## Secreted proteins in conditioned medium of rat mesenchymal stem cells from bone marrow, adipose tissue and dental pulp (rows 1–201 of 402)

Mesenchymal stem cells were isolated from rat bone marrow, adipose tissue and dental pulp and cultured. The medium they had conditioned was collected and analysed by label-free shotgun proteomics. Much of the therapeutic benefit attributed to these cells is thought to come from the factors they secrete, such as growth factors, protease inhibitors and matrix proteins. Dental pulp stem cells arise from the neural crest, whereas bone marrow and adipose stromal cells are mesodermal.

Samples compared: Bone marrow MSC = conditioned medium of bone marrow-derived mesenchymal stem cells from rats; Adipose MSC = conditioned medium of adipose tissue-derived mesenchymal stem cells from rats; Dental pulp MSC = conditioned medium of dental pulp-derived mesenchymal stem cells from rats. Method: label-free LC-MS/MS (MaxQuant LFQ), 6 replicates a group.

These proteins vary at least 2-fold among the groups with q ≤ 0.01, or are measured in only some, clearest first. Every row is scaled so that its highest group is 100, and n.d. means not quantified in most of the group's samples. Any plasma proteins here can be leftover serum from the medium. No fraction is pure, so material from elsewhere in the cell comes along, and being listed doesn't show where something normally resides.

| gene or accession | name | Bone marrow MSC | Adipose MSC | Dental pulp MSC |
| --- | --- | --- | --- | --- |
| Lum | Lumican | 35 | <1 | 100 |
| XP_006248295.1 | target of Nesh-SH3 isoform X8 | 100 | <1 | <1 |
| Il1rl1 | Interleukin-1 receptor-like 1 | 6 | 100 | <1 |
| Ccn3 | CCN family member 3 | 14 | 100 | <1 |
| Serpine1 | Plasminogen activator inhibitor 1 | 37 | 100 | 2 |
| NP_001127908.1 | complement C1q tumor necrosis factor-related protein 3 precursor | 100 | <1 | 5 |
| Serpine2 | Glia-derived nexin | 8 | <1 | 100 |
| NP_001100665.1 | olfactomedin-like protein 2B precursor | 100 | 1 | 36 |
| XP_008761979.1 | tenascin isoform X1 | 6 | 100 | 5 |
| XP_006257642.1 | glypican-4 isoform X1 | 84 | 100 | 4 |
| NP_446313.1 | tenascin precursor | 2 | 100 | 2 |
| XP_003749981.1 | collagen alpha-1(XV) chain | 24 | 100 | 6 |
| NP_001013080.1 | thrombospondin-1 precursor | 100 | 32 | 7 |
| Prss23 | Serine protease 23 | 49 | 100 | 4 |
| Sod3 | Extracellular superoxide dismutase [Cu-Zn] | 100 | 52 | 5 |
| Ccn2 | CCN family member 2 | 44 | 100 | 4 |
| XP_006246623.1 | microfibril-associated glycoprotein 4 isoform X2 | 5 | 100 | 2 |
| Ecm1 | Extracellular matrix protein 1 | 19 | 100 | 8 |
| XP_001060689.2 | collagen alpha-1(XII) chain isoform X2 | 26 | 10 | 100 |
| NP_001099551.1 | tolloid-like protein 1 precursor | 100 | 3 | n.d. |
| XP_006232398.1 | periostin isoform X2 | 100 | 13 | 8 |
| NP_001102114.1 | microfibrillar-associated protein 5 precursor | 21 | 100 | 1 |
| Tpp1 | Tripeptidyl-peptidase 1 | 81 | 100 | 8 |
| Itgbl1 | Integrin beta-like protein 1 | 100 | 31 | 6 |
| NP_114014.1 | fibrillin-2 precursor | 5 | 2 | 100 |
| XP_006243056.1 | neural cell adhesion molecule 1 isoform X6 | 32 | 100 | 9 |
| Fhl1 | Four and a half LIM domains protein 1 | 38 | 100 | 5 |
| Ltbp2 | Latent-transforming growth factor beta-binding protein 2 | 28 | 100 | 12 |
| Cspg4 | Chondroitin sulfate proteoglycan 4 | 100 | 37 | 13 |
| NP_001099890.2 | A disintegrin and metalloproteinase with thrombospondin motifs 12 precursor | 100 | 37 | 6 |
| Ldlr | Low-density lipoprotein receptor | 25 | 100 | 8 |
| Lgmn | Legumain | 78 | 100 | 10 |
| Gask1b | Golgi-associated kinase 1B | 100 | 63 | 10 |
| XP_006238331.1 | pappalysin-1 isoform X1 | 100 | 8 | 11 |
| Clec11a | C-type lectin domain family 11 member A | 100 | 10 | 35 |
| Bgn | Biglycan | 96 | 100 | 16 |
| NP_955436.1 | lysosomal alpha-mannosidase precursor | 41 | 100 | 7 |
| Ezr | Ezrin | 10 | 100 | 31 |
| Prelp | Prolargin | 7 | 100 | 5 |
| XP_002727861.2 | alpha-N-acetylglucosaminidase | 60 | 100 | 9 |
| Spp1 | Osteopontin | 100 | 11 | 11 |
| NP_036888.1 | cation-independent mannose-6-phosphate receptor precursor | 5 | 39 | 100 |
| Pdgfrl | Platelet-derived growth factor receptor-like protein | 100 | 15 | 20 |
| XP_006221574.1 | pappalysin-2 | 23 | 16 | 100 |
| XP_008774304.1 | podocan isoform X1 | 51 | 100 | 10 |
| XP_006245214.1 | fibronectin isoform X3 | 100 | 49 | 20 |
| NP_001098103.1 | semaphorin-3D | 67 | 15 | 100 |
| Scpep1 | Retinoid-inducible serine carboxypeptidase | 61 | 100 | 12 |
| XP_008774018.1 | fibulin-2 isoform X1 | 15 | 100 | 19 |
| NP_001029282.1 | cathepsin F precursor | 78 | 100 | 14 |
| Tgfb3 | Transforming growth factor beta-3 proprotein | 65 | 100 | 9 |
| Cpe | Carboxypeptidase E | 100 | 36 | 17 |
| Smpdl3a | Cyclic GMP-AMP phosphodiesterase SMPDL3A | 100 | 23 | 10 |
| XP_215375.5 | collagen alpha-1(VI) chain | 100 | 20 | 27 |
| NP_476441.2 | growth arrest-specific protein 6 precursor | 100 | 48 | 15 |
| Nid2 | Nidogen-2 | 40 | 100 | 16 |
| NP_001102210.1 | cytoskeleton-associated protein 4 | 100 | 11 | 53 |
| Ccl7 | C-C motif chemokine 7 | 6 | 100 | n.d. |
| C1qtnf5 | Complement C1q tumor necrosis factor-related protein 5 | 100 | 52 | 18 |
| Fbln5 | Fibulin-5 | 5 | 15 | 100 |
| XP_008760425.1 | fibrillin-1 isoform X1 | 19 | 80 | 100 |
| NP_001162609.1 | thrombospondin-2 precursor | 100 | 16 | n.d. |
| Igfbp2 | Insulin-like growth factor-binding protein 2 | n.d. | 100 | 17 |
| Ca3 | Carbonic anhydrase 3 | 93 | 17 | 100 |
| Akap12 | A-kinase anchor protein 12 | 24 | 100 | 15 |
| XP_008758543.1 | lysosomal acid lipase/cholesteryl ester hydrolase isoform X1 | 90 | 100 | 9 |
| XP_008769818.1 | serpin B6 isoform X1 | 44 | 100 | 16 |
| Pkm | Pyruvate kinase PKM | 22 | 64 | 100 |
| Tgfb2 | Transforming growth factor beta-2 proprotein | 100 | 89 | 17 |
| NP_077376.2 | A disintegrin and metalloproteinase with thrombospondin motifs 1 precursor | 100 | 19 | 15 |
| NP_001007733.1 | serpin B9 | 25 | 100 | 22 |
| NP_599161.2 | cathepsin D precursor | 100 | 88 | 21 |
| NP_001128481.1 | collagen alpha-1(IV) chain precursor | 54 | 100 | 20 |
| Agrn | Agrin | 76 | 100 | 16 |
| Igfbp3 | Insulin-like growth factor-binding protein 3 | 39 | 100 | 12 |
| NP_001014790.1 | retinoic acid receptor responder protein 1 precursor | 100 | 43 | 13 |
| Ccn1 | CCN family member 1 | 22 | 100 | 21 |
| Clu | Clusterin | 21 | 100 | 30 |
| XP_213954.4 | nidogen-1 isoform X2 | 74 | 100 | 27 |
| Col11a1 | Collagen alpha-1(XI) chain | 100 | 30 | 30 |
| XP_006243321.1 | cartilage intermediate layer protein 1 isoform X1 | 100 | 11 | 17 |
| Pdia6 | Protein disulfide-isomerase A6 | 37 | 24 | 100 |
| Dcbld2 | Discoidin, CUB and LCCL domain-containing protein 2 | n.d. | 100 | 11 |
| Xdh | Xanthine dehydrogenase/oxidase | n.d. | 10 | 100 |
| Lxn | Latexin | 100 | 44 | 22 |
| NP_001178538.1 | laminin subunit alpha-5 precursor | 5 | 100 | 30 |
| XP_006231261.1 | very low-density lipoprotein receptor isoform X2 | 39 | 100 | 9 |
| NP_001094211.1 | collagen alpha-2(VI) chain precursor | 100 | 26 | 36 |
| XP_003753537.1 | laminin subunit alpha-4 | 84 | 100 | 25 |
| XP_006227002.1 | collagen alpha-3(VI) chain isoform X5 | 100 | 73 | 30 |
| Mxra8 | Matrix remodeling-associated protein 8 | 79 | 100 | 21 |
| Ppt1 | Palmitoyl-protein thioesterase 1 | 84 | 100 | 21 |
| XP_008774970.1 | neogenin, partial | 74 | 100 | 14 |
| Sod1 | Superoxide dismutase [Cu-Zn] | 34 | 100 | 12 |
| NP_001258190.1 | peroxidasin homolog precursor | 59 | 100 | 26 |
| Prnp | Major prion protein | 66 | 100 | 14 |
| NP_446418.1 | laminin subunit gamma-1 precursor | 65 | 100 | 28 |
| Ctbs | Di-N-acetylchitobiase | 64 | 100 | 19 |
| NP_001103022.1 | serine/arginine-rich splicing factor 1 | 15 | 23 | 100 |
| Clstn1 | Calsyntenin-1 | 100 | 84 | 27 |
| XP_006240059.1 | laminin subunit beta-1 isoform X3 | 59 | 100 | 28 |
| Lgals3bp | Galectin-3-binding protein | 51 | 100 | 29 |
| Gstp1 | Glutathione S-transferase P | 25 | 100 | 43 |
| XP_006246364.1 | prolyl 4-hydroxylase subunit alpha-2 isoform X2 | 16 | 20 | 100 |
| Casq2 | Calsequestrin-2 | 48 | 21 | 100 |
| NP_620244.1 | cadherin-13 precursor | 100 | 46 | 19 |
| Mmp2 | 72 kDa type IV collagenase | 74 | 32 | 100 |
| NP_001099776.1 | inactive carboxypeptidase-like protein X2 precursor | 100 | 24 | 21 |
| Ctsz | Cathepsin Z | 40 | 100 | 19 |
| Fuca1 | Tissue alpha-L-fucosidase | 42 | 100 | 26 |
| Fabp3 | Fatty acid-binding protein, heart | 100 | 20 | 34 |
| Plbd2 | Putative phospholipase B-like 2 | 74 | 100 | 28 |
| Prdx6 | Peroxiredoxin-6 | 28 | 100 | 40 |
| Timp1 | Metalloproteinase inhibitor 1 | 75 | 100 | 28 |
| NP_001013066.1 | insulin-like growth factor-binding protein 7 precursor | 100 | 60 | 32 |
| Rcn3 | Reticulocalbin-3 | 50 | 27 | 100 |
| NP_001100758.1 | filamin-B | 81 | 100 | 35 |
| Dcn | Decorin | 100 | 30 | 76 |
| Fam3c | Protein FAM3C | 100 | 21 | 30 |
| Rack1 | Small ribosomal subunit protein RACK1 | 29 | 87 | 100 |
| Mfge8 | Lactadherin | 33 | 100 | 35 |
| NP_001157775.1 | plectin isoform 1d | 84 | 36 | 100 |
| Manba | Beta-mannosidase | 63 | 100 | 23 |
| Gapdh | Glyceraldehyde-3-phosphate dehydrogenase | 23 | 100 | 56 |
| Ccdc80 | Coiled-coil domain-containing protein 80 | 94 | 100 | 36 |
| XP_006225372.1 | sushi, von Willebrand factor type A, EGF and pentraxin domain-containing protein 1 isoform X1 | 100 | 82 | 29 |
| Hmga1 | High mobility group protein HMG-I/HMG-Y | 20 | 35 | 100 |
| XP_003752892.1 | glypican-6 isoform X1 | 100 | 31 | 20 |
| XP_006235596.1 | lysosomal protective protein isoform X1 | 90 | 100 | 35 |
| XP_006255121.1 | cadherin-11 isoform X1 | 83 | 32 | 100 |
| XP_006241458.1 | N-acetylglucosamine-6-sulfatase isoform X1 | 70 | 100 | 32 |
| XP_008769639.1 | LOW QUALITY PROTEIN: collagen alpha-2(IV) chain isoform X2 | 27 | 100 | 26 |
| Masp1 | Mannan-binding lectin serine protease 1 | 33 | 100 | 31 |
| Asah1 | Acid ceramidase | 95 | 100 | 29 |
| Actc1/Acta1 | Actin, alpha cardiac muscle 1 | 40 | 100 | 35 |
| Igfbp4 | Insulin-like growth factor-binding protein 4 | 25 | 23 | 100 |
| Cpq | Carboxypeptidase Q | 72 | 100 | 31 |
| Gpc1 | Glypican-1 | 100 | 35 | 38 |
| Col1a1 | Collagen alpha-1(I) chain | 100 | 37 | 79 |
| Serpinh1 | Serpin H1 | 31 | 27 | 100 |
| Rpsa | Small ribosomal subunit protein uS2 | 24 | 80 | 100 |
| Actr1a | Alpha-centractin | 22 | 45 | 100 |
| Hsp90b1 | Endoplasmin | 67 | 40 | 100 |
| Fmod | Fibromodulin | 100 | 28 | 53 |
| Igfbp6 | Insulin-like growth factor-binding protein 6 | 26 | 100 | 48 |
| NP_001099573.1 | mimecan precursor | 100 | 51 | 32 |
| NP_001006998.1 | sphingomyelin phosphodiesterase | 96 | 100 | 27 |
| Rps3 | Small ribosomal subunit protein uS3 | 31 | 77 | 100 |
| Ddah1 | N(G),N(G)-dimethylarginine dimethylaminohydrolase 1 | 43 | 100 | 28 |
| Loxl2 | Lysyl oxidase homolog 2 | 61 | 100 | 35 |
| XP_008771667.1 | plastin-3 isoform X1 | 100 | 43 | 87 |
| NP_001099476.1 | ubiquitin-conjugating enzyme E2 K | 32 | 100 | 38 |
| NP_001102056.1 | reticulocalbin-1 precursor | 60 | 34 | 100 |
| NP_001099680.1 | ribonuclease T2 precursor | 85 | 100 | 31 |
| NP_445940.1 | collagen alpha-2(V) chain precursor | 100 | 38 | 65 |
| Uggt1 | UDP-glucose:glycoprotein glucosyltransferase 1 | 64 | 32 | 100 |
| Pfn2 | Profilin-2 | 100 | 23 | 43 |
| Nucb2 | Nucleobindin-2 | 80 | 100 | 40 |
| NP_808788.1 | pigment epithelium-derived factor precursor | 100 | 97 | 39 |
| Hexa | Beta-hexosaminidase subunit alpha | 59 | 100 | 32 |
| Vwa5a | von Willebrand factor A domain-containing protein 5A | 42 | 25 | 100 |
| Grn | Progranulin | 41 | 100 | 26 |
| Nrp2 | Neuropilin-2 | 100 | 37 | 42 |
| Itgb1 | Integrin beta-1 | 34 | 100 | 30 |
| NP_001007146.1 | catenin alpha-1 | 32 | 62 | 100 |
| XP_006239015.1 | collagen alpha-1(XVI) chain isoform X6 | 25 | 41 | 100 |
| NP_001101892.1 | plexin domain-containing protein 2 precursor | 100 | 46 | 32 |
| S100a4 | Protein S100-A4 | 100 | 31 | 59 |
| Igsf10 | Immunoglobulin superfamily member 10 | 100 | n.d. | 23 |
| NP_757376.2 | complement C2 precursor | 100 | 39 | 71 |
| NP_114176.3 | heat shock protein beta-1 | 36 | 69 | 100 |
| Ran/Rasl2-9 | GTP-binding nuclear protein Ran | 28 | 94 | 100 |
| Eef1a1/Eef1a2 | Elongation factor 1-alpha 1 | 38 | 100 | 80 |
| NP_001121111.1 | glucosylceramidase precursor | 25 | 100 | 25 |
| Inhba | Inhibin beta A chain | 100 | 73 | 31 |
| Nit1 | Deaminated glutathione amidase | 100 | 72 | 39 |
| NP_001099311.1 | polymerase I and transcript release factor | 33 | 100 | 19 |
| App | Amyloid-beta precursor protein | 69 | 100 | 40 |
| Vim | Vimentin | 100 | 41 | 59 |
| NP_787065.2 | procollagen-lysine,2-oxoglutarate 5-dioxygenase 2 isoform 1 precursor | 60 | 46 | 100 |
| Pdlim1 | PDZ and LIM domain protein 1 | 100 | 92 | 39 |
| Hmgb1 | High mobility group protein B1 | 38 | 37 | 100 |
| Tubb5 | Tubulin beta-5 chain | 40 | 100 | 69 |
| Hspa13 | Heat shock 70 kDa protein 13 | 100 | 69 | 27 |
| XP_008759460.1 | thrombospondin-3 | 100 | 38 | 31 |
| Lgals3 | Galectin-3 | 27 | 100 | 59 |
| NP_001029243.1 | tropomyosin alpha-1 chain isoform Tpm1.3sm | 37 | 100 | 22 |
| NP_001004215.1 | peptidyl-prolyl cis-trans isomerase C precursor | 100 | 39 | 96 |
| NP_076471.3 | macrophage colony-stimulating factor 1 precursor | 58 | 100 | 34 |
| Col1a2 | Collagen alpha-2(I) chain | 100 | 43 | 70 |
| Col5a1 | Collagen alpha-1(V) chain | 100 | 46 | 52 |
| Lamb2 | Laminin subunit beta-2 | 100 | 39 | 30 |
| Scrn1 | Secernin-1 | 100 | 100 | 30 |
| NP_446149.1 | dystroglycan precursor | 53 | 100 | 36 |
| Gusb | Beta-glucuronidase | 27 | 100 | 43 |
| Dpp7 | Dipeptidyl peptidase 2 | 83 | 100 | 42 |
| XP_003754006.1 | putative deoxyribose-phosphate aldolase | 39 | 32 | 100 |
| Bcat1 | Branched-chain-amino-acid aminotransferase, cytosolic | 100 | 42 | 44 |
| Cnn1 | Calponin-1 | 32 | 100 | 29 |
| Ptgr1 | Prostaglandin reductase 1 | 45 | 36 | 100 |
| Srpx | Sushi repeat-containing protein SRPX | 34 | 100 | 47 |

The most variable proteins are mainly extracellular matrix components and secreted regulators. Tenascin, CCN3 and Il1rl1 peak in adipose-derived cells, and periostin, thrombospondin-1 and extracellular superoxide dismutase peak in bone marrow cells. Collagen XII, fibrillin-2, glia-derived nexin, Hapln1 and neurofilament medium peak in dental pulp cells, and Hapln1 was not detected from the other two sources. Conditioned medium also carries intracellular proteins such as Pgk1 and the chaperonin subunit Tcp1, probably released by dying or lysed cells.